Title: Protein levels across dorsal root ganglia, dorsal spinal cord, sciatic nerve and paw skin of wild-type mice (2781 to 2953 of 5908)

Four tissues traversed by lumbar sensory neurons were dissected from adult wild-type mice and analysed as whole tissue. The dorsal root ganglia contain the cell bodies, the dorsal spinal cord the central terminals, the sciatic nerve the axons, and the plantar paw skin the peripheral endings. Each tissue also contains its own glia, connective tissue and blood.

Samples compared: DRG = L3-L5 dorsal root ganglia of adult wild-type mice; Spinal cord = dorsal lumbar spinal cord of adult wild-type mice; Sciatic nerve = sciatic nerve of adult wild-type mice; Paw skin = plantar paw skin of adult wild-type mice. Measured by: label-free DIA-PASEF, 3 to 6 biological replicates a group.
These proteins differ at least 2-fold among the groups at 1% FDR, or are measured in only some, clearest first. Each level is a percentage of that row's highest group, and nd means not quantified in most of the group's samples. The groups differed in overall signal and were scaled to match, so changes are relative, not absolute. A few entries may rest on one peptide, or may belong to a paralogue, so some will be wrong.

Dop1b: DRG = 55, Spinal cord = 29, Sciatic nerve = 100, Paw skin = 50; Prkab2: DRG = 44, Spinal cord = 50, Sciatic nerve = 100, Paw skin = 26; Itga2: DRG = 100, Spinal cord = nd, Sciatic nerve = 85, Paw skin = 25; Zer1: DRG = 39, Spinal cord = 100, Sciatic nerve = 24, Paw skin = nd; Pithd1: DRG = 33, Spinal cord = 100, Sciatic nerve = 45, Paw skin = 45; Tmem63a: DRG = 26, Spinal cord = 46, Sciatic nerve = 39, Paw skin = 100; Purb: DRG = 75, Spinal cord = 100, Sciatic nerve = 31, Paw skin = 39; Pnck: DRG = 14, Spinal cord = 100, Sciatic nerve = nd, Paw skin = nd; Xrn2: DRG = 66, Spinal cord = 32, Sciatic nerve = 74, Paw skin = 100; Kif3c: DRG = 49, Spinal cord = 30, Sciatic nerve = 100, Paw skin = nd; Ophn1: DRG = 31, Spinal cord = 100, Sciatic nerve = 32, Paw skin = nd; Tpmt: DRG = 39, Spinal cord = 100, Sciatic nerve = 65, Paw skin = 31; Gnai2: DRG = 32, Spinal cord = 72, Sciatic nerve = 100, Paw skin = 30; Pgam1: DRG = 32, Spinal cord = 100, Sciatic nerve = 62, Paw skin = 46; Txlna: DRG = 100, Spinal cord = 55, Sciatic nerve = 30, Paw skin = 55; Tmem186: DRG = 18, Spinal cord = 100, Sciatic nerve = nd, Paw skin = nd; Armh3: DRG = 40, Spinal cord = 95, Sciatic nerve = 100, Paw skin = 33; Csnk1d/Csnk1e: DRG = 100, Spinal cord = 36, Sciatic nerve = 30, Paw skin = 30; Psmd1: DRG = 86, Spinal cord = 35, Sciatic nerve = 100, Paw skin = 77; Bmerb1: DRG = 13, Spinal cord = 100, Sciatic nerve = nd, Paw skin = nd; Diras2: DRG = 31, Spinal cord = 100, Sciatic nerve = 69, Paw skin = nd; Ociad1: DRG = 75, Spinal cord = 100, Sciatic nerve = 39, Paw skin = 36; Ncoa7: DRG = 40, Spinal cord = 31, Sciatic nerve = 100, Paw skin = nd; Rbm15: DRG = 100, Spinal cord = 36, Sciatic nerve = 33, Paw skin = 84; Nisch: DRG = 42, Spinal cord = 85, Sciatic nerve = 100, Paw skin = 36; Ethe1: DRG = 35, Spinal cord = 100, Sciatic nerve = 30, Paw skin = 49; Ntan1: DRG = 24, Spinal cord = 28, Sciatic nerve = 46, Paw skin = 100.
Lrch1: DRG = 34, Spinal cord = 33, Sciatic nerve = 56, Paw skin = 100; Sec23ip: DRG = 66, Spinal cord = 33, Sciatic nerve = 34, Paw skin = 100; Psmb5: DRG = 100, Spinal cord = 82, Sciatic nerve = 36, Paw skin = 90; Klhdc4: DRG = 74, Spinal cord = 22, Sciatic nerve = 80, Paw skin = 100; Sdsl: DRG = 20, Spinal cord = 100, Sciatic nerve = nd, Paw skin = nd; Spryd7: DRG = 94, Spinal cord = 46, Sciatic nerve = 33, Paw skin = 100; Gabarapl2: DRG = 58, Spinal cord = 100, Sciatic nerve = 48, Paw skin = 31; Arhgap42: DRG = 100, Spinal cord = nd, Sciatic nerve = 48, Paw skin = 25; Ephx1: DRG = 83, Spinal cord = 33, Sciatic nerve = 100, Paw skin = 42; Cox7a2l: DRG = 39, Spinal cord = 100, Sciatic nerve = 22, Paw skin = nd; Crtap: DRG = 24, Spinal cord = nd, Sciatic nerve = 42, Paw skin = 100; Alpl: DRG = 100, Spinal cord = 57, Sciatic nerve = 22, Paw skin = nd; Smarcb1: DRG = 70, Spinal cord = 29, Sciatic nerve = 46, Paw skin = 100; Ptprm: DRG = 38, Spinal cord = 29, Sciatic nerve = 100, Paw skin = nd; Ltbp1: DRG = 67, Spinal cord = nd, Sciatic nerve = 100, Paw skin = 21; Rcl1: DRG = 25, Spinal cord = 18, Sciatic nerve = nd, Paw skin = 100; C2: DRG = 17, Spinal cord = nd, Sciatic nerve = 100, Paw skin = nd; Ugt1a7: DRG = 15, Spinal cord = nd, Sciatic nerve = 24, Paw skin = 100; Kdm1a: DRG = 73, Spinal cord = 26, Sciatic nerve = 26, Paw skin = 100; Amacr: DRG = 100, Spinal cord = 34, Sciatic nerve = 75, Paw skin = 55; Inpp5f: DRG = 40, Spinal cord = 100, Sciatic nerve = 32, Paw skin = 60; Sil1: DRG = 100, Spinal cord = 34, Sciatic nerve = 97, Paw skin = 45; Ralgps2: DRG = 30, Spinal cord = 26, Sciatic nerve = 100, Paw skin = 26; Lmf1: DRG = 100, Spinal cord = 63, Sciatic nerve = 72, Paw skin = 27; Src: DRG = 44, Spinal cord = 100, Sciatic nerve = 38, Paw skin = 36; Itga3: DRG = 54, Spinal cord = 36, Sciatic nerve = 98, Paw skin = 100; Srek1: DRG = 100, Spinal cord = 24, Sciatic nerve = nd, Paw skin = 50.
Phlda3: DRG = 40, Spinal cord = 31, Sciatic nerve = 83, Paw skin = 100; Psmd6: DRG = 66, Spinal cord = 42, Sciatic nerve = 31, Paw skin = 100; Plec: DRG = 62, Spinal cord = 34, Sciatic nerve = 100, Paw skin = 61; Prkar2a: DRG = 47, Spinal cord = 100, Sciatic nerve = 58, Paw skin = 32; Amy1: DRG = 100, Spinal cord = nd, Sciatic nerve = 50, Paw skin = 16; Ggps1: DRG = 49, Spinal cord = 100, Sciatic nerve = 83, Paw skin = 34; Tomm34: DRG = 100, Spinal cord = 34, Sciatic nerve = 63, Paw skin = 58; Abcg2: DRG = 59, Spinal cord = 54, Sciatic nerve = 100, Paw skin = 31; Ca6: DRG = nd, Spinal cord = 10, Sciatic nerve = nd, Paw skin = 100; Lars2: DRG = 60, Spinal cord = 51, Sciatic nerve = 100, Paw skin = 33; Rpl18: DRG = 46, Spinal cord = 48, Sciatic nerve = 29, Paw skin = 100; Rab6a/Rab6b: DRG = 30, Spinal cord = 100, Sciatic nerve = 46, Paw skin = 32; Srgap3: DRG = 52, Spinal cord = 100, Sciatic nerve = 35, Paw skin = nd; Kndc1: DRG = 25, Spinal cord = 100, Sciatic nerve = nd, Paw skin = nd; Lrrc57: DRG = 47, Spinal cord = 88, Sciatic nerve = 100, Paw skin = 35; Mcu: DRG = 52, Spinal cord = 100, Sciatic nerve = 34, Paw skin = 43; Amdhd2: DRG = 69, Spinal cord = 42, Sciatic nerve = 100, Paw skin = 31; Ttn: DRG = 10, Spinal cord = 5, Sciatic nerve = 51, Paw skin = 100; Fads1: DRG = 100, Spinal cord = 39, Sciatic nerve = 34, Paw skin = nd; Itgb5: DRG = 40, Spinal cord = 27, Sciatic nerve = 88, Paw skin = 100; Rps12: DRG = 86, Spinal cord = 41, Sciatic nerve = 24, Paw skin = 100; Gcsh: DRG = 54, Spinal cord = 100, Sciatic nerve = 37, Paw skin = 15; Mtnd3: DRG = 24, Spinal cord = 100, Sciatic nerve = 54, Paw skin = 13; Bub3: DRG = 56, Spinal cord = 32, Sciatic nerve = 39, Paw skin = 100; Rras/Rras2: DRG = 34, Spinal cord = 30, Sciatic nerve = 100, Paw skin = 31; Cyp2e1: DRG = nd, Spinal cord = nd, Sciatic nerve = 100, Paw skin = 7; Icam2: DRG = 66, Spinal cord = 27, Sciatic nerve = 100, Paw skin = nd.
Htra2: DRG = 58, Spinal cord = 100, Sciatic nerve = 83, Paw skin = 30; Txnrd1: DRG = 72, Spinal cord = 79, Sciatic nerve = 100, Paw skin = 32; Plcxd3: DRG = 40, Spinal cord = 100, Sciatic nerve = 33, Paw skin = nd; Clec2l: DRG = 27, Spinal cord = 100, Sciatic nerve = 36, Paw skin = nd; Mtnd1: DRG = 49, Spinal cord = 100, Sciatic nerve = 25, Paw skin = 20; Itpr1/Itpr2/Itpr3: DRG = 100, Spinal cord = 21, Sciatic nerve = 56, Paw skin = 90; Ccar1: DRG = 68, Spinal cord = 37, Sciatic nerve = 41, Paw skin = 100; Clns1a: DRG = 51, Spinal cord = 46, Sciatic nerve = 30, Paw skin = 100; Snrpa1: DRG = 53, Spinal cord = 40, Sciatic nerve = 33, Paw skin = 100; Anxa7: DRG = 57, Spinal cord = 33, Sciatic nerve = 78, Paw skin = 100; Npepps: DRG = 42, Spinal cord = 100, Sciatic nerve = 83, Paw skin = 50; Dennd5b: DRG = 25, Spinal cord = 100, Sciatic nerve = 30, Paw skin = nd; Rack1: DRG = 90, Spinal cord = 43, Sciatic nerve = 35, Paw skin = 100; Birc6: DRG = 100, Spinal cord = 48, Sciatic nerve = 35, Paw skin = 89; Cdc42ep4: DRG = 45, Spinal cord = 36, Sciatic nerve = 100, Paw skin = 37; Wwox: DRG = 43, Spinal cord = 100, Sciatic nerve = 26, Paw skin = nd; Cacybp: DRG = 100, Spinal cord = 90, Sciatic nerve = 31, Paw skin = 70; Mocs2: DRG = 35, Spinal cord = 31, Sciatic nerve = 100, Paw skin = 59; Usp8: DRG = 44, Spinal cord = 100, Sciatic nerve = 60, Paw skin = 35; Tspan31: DRG = 100, Spinal cord = 22, Sciatic nerve = 45, Paw skin = 74; Ilf3: DRG = 100, Spinal cord = 64, Sciatic nerve = 39, Paw skin = 86; Jcad: DRG = 100, Spinal cord = 27, Sciatic nerve = 47, Paw skin = nd; Map4k5: DRG = 100, Spinal cord = 48, Sciatic nerve = 33, Paw skin = 81; Rab29: DRG = 58, Spinal cord = 25, Sciatic nerve = 100, Paw skin = 30; Phospho2: DRG = 24, Spinal cord = 34, Sciatic nerve = 100, Paw skin = 39; Ubxn2b: DRG = nd, Spinal cord = 100, Sciatic nerve = 17, Paw skin = nd; Arvcf: DRG = 55, Spinal cord = 35, Sciatic nerve = 100, Paw skin = 51.
Tbl2: DRG = 100, Spinal cord = 38, Sciatic nerve = 37, Paw skin = 48; Tti1: DRG = 27, Spinal cord = 21, Sciatic nerve = nd, Paw skin = 100; Epm2aip1: DRG = 74, Spinal cord = 100, Sciatic nerve = 53, Paw skin = 35; Kcna2: DRG = 23, Spinal cord = 100, Sciatic nerve = 47, Paw skin = nd; Bbs1: DRG = 21, Spinal cord = 26, Sciatic nerve = nd, Paw skin = 100; Emc2: DRG = 100, Spinal cord = 80, Sciatic nerve = 33, Paw skin = 47; Arhgap17: DRG = 100, Spinal cord = 39, Sciatic nerve = 93, Paw skin = 81; Ogdh: DRG = 47, Spinal cord = 100, Sciatic nerve = 32, Paw skin = 40; Plxna2/Plxna4: DRG = 25, Spinal cord = 100, Sciatic nerve = nd, Paw skin = nd; Cplx1: DRG = 58, Spinal cord = 100, Sciatic nerve = 19, Paw skin = nd; Mindy2: DRG = 42, Spinal cord = 36, Sciatic nerve = 100, Paw skin = 36; Safb: DRG = 56, Spinal cord = 31, Sciatic nerve = 45, Paw skin = 100; Ap2a2: DRG = 59, Spinal cord = 100, Sciatic nerve = 85, Paw skin = 36; Sart1: DRG = 49, Spinal cord = 66, Sciatic nerve = 35, Paw skin = 100; Smim12: DRG = 18, Spinal cord = 100, Sciatic nerve = nd, Paw skin = nd; Prep: DRG = 26, Spinal cord = 21, Sciatic nerve = 46, Paw skin = 100; Dtymk: DRG = 33, Spinal cord = 100, Sciatic nerve = 47, Paw skin = 76; Eif5a: DRG = 36, Spinal cord = 28, Sciatic nerve = 61, Paw skin = 100; Myh8: DRG = 2, Spinal cord = nd, Sciatic nerve = 57, Paw skin = 100; Lgals3bp: DRG = 100, Spinal cord = 42, Sciatic nerve = 72, Paw skin = 31; Vwa8: DRG = 100, Spinal cord = 58, Sciatic nerve = 54, Paw skin = 33; Ccdc51: DRG = 65, Spinal cord = 100, Sciatic nerve = 45, Paw skin = 27; Pgm3: DRG = 34, Spinal cord = 76, Sciatic nerve = 100, Paw skin = 50; Ldah: DRG = 99, Spinal cord = 88, Sciatic nerve = 33, Paw skin = 100; Pgam5: DRG = 61, Spinal cord = 100, Sciatic nerve = 34, Paw skin = 77; Pcsk1n: DRG = 28, Spinal cord = 100, Sciatic nerve = 14, Paw skin = nd; Hyou1: DRG = 100, Spinal cord = 46, Sciatic nerve = 41, Paw skin = 38.
Tex264: DRG = 78, Spinal cord = 29, Sciatic nerve = 34, Paw skin = 100; Vamp5: DRG = 44, Spinal cord = 23, Sciatic nerve = 100, Paw skin = nd; Thtpa: DRG = 37, Spinal cord = 84, Sciatic nerve = 100, Paw skin = 35; Gnl1: DRG = 47, Spinal cord = 100, Sciatic nerve = 62, Paw skin = 35; Rps19bp1: DRG = 22, Spinal cord = 26, Sciatic nerve = nd, Paw skin = 100; Frmd8: DRG = 40, Spinal cord = 36, Sciatic nerve = 100, Paw skin = 31; Smarcc2: DRG = 44, Spinal cord = 100, Sciatic nerve = 38, Paw skin = 56; Rtn2: DRG = 5, Spinal cord = 11, Sciatic nerve = 79, Paw skin = 100; Rap2a/Rap2b/Rap2c: DRG = 33, Spinal cord = 81, Sciatic nerve = 100, Paw skin = 29; Inpp5a: DRG = 32, Spinal cord = 100, Sciatic nerve = 87, Paw skin = 30; Depdc5: DRG = 100, Spinal cord = 70, Sciatic nerve = 28, Paw skin = nd; Psip1: DRG = 100, Spinal cord = 91, Sciatic nerve = 76, Paw skin = 35; Calcrl: DRG = 24, Spinal cord = 100, Sciatic nerve = 22, Paw skin = 35; Plpbp: DRG = 38, Spinal cord = 100, Sciatic nerve = 94, Paw skin = 38; Tbcd: DRG = 57, Spinal cord = 92, Sciatic nerve = 100, Paw skin = 35; Efnb2: DRG = 100, Spinal cord = 42, Sciatic nerve = 27, Paw skin = 50; Znf593: DRG = 39, Spinal cord = 21, Sciatic nerve = 32, Paw skin = 100; Skp1: DRG = 94, Spinal cord = 89, Sciatic nerve = 100, Paw skin = 29; Hook1: DRG = 32, Spinal cord = 20, Sciatic nerve = nd, Paw skin = 100; Rab6b: DRG = 39, Spinal cord = 100, Sciatic nerve = 81, Paw skin = nd; Cars1: DRG = 100, Spinal cord = 65, Sciatic nerve = 40, Paw skin = 70; Enoph1: DRG = 29, Spinal cord = 100, Sciatic nerve = 36, Paw skin = 44; Ero1a: DRG = 100, Spinal cord = 46, Sciatic nerve = 49, Paw skin = 33; Tomm20: DRG = 40, Spinal cord = 100, Sciatic nerve = 36, Paw skin = 26; Atxn3: DRG = 23, Spinal cord = 28, Sciatic nerve = 46, Paw skin = 100; Rps15: DRG = 91, Spinal cord = 27, Sciatic nerve = 66, Paw skin = 100; Pdlim7: DRG = 16, Spinal cord = nd, Sciatic nerve = 100, Paw skin = 66.
Ppil2: DRG = 49, Spinal cord = 80, Sciatic nerve = 27, Paw skin = 100; Gvin1: DRG = 53, Spinal cord = 23, Sciatic nerve = 100, Paw skin = 41; Hnrnpl: DRG = 100, Spinal cord = 60, Sciatic nerve = 35, Paw skin = 71; Rap1a/Rap1b: DRG = 48, Spinal cord = 97, Sciatic nerve = 100, Paw skin = 24; Mrpl15: DRG = 90, Spinal cord = 71, Sciatic nerve = 33, Paw skin = 100; Slc25a40: DRG = 46, Spinal cord = 100, Sciatic nerve = nd, Paw skin = 23; Klhdc9: DRG = 11, Spinal cord = 100, Sciatic nerve = nd, Paw skin = nd; Eif2s2: DRG = 70, Spinal cord = 34, Sciatic nerve = 34, Paw skin = 100; Spcs3: DRG = 50, Spinal cord = 26, Sciatic nerve = 55, Paw skin = 100; Shisa3: DRG = 18, Spinal cord = nd, Sciatic nerve = 100, Paw skin = nd; Nmnat3: DRG = nd, Spinal cord = 48, Sciatic nerve = 18, Paw skin = 100.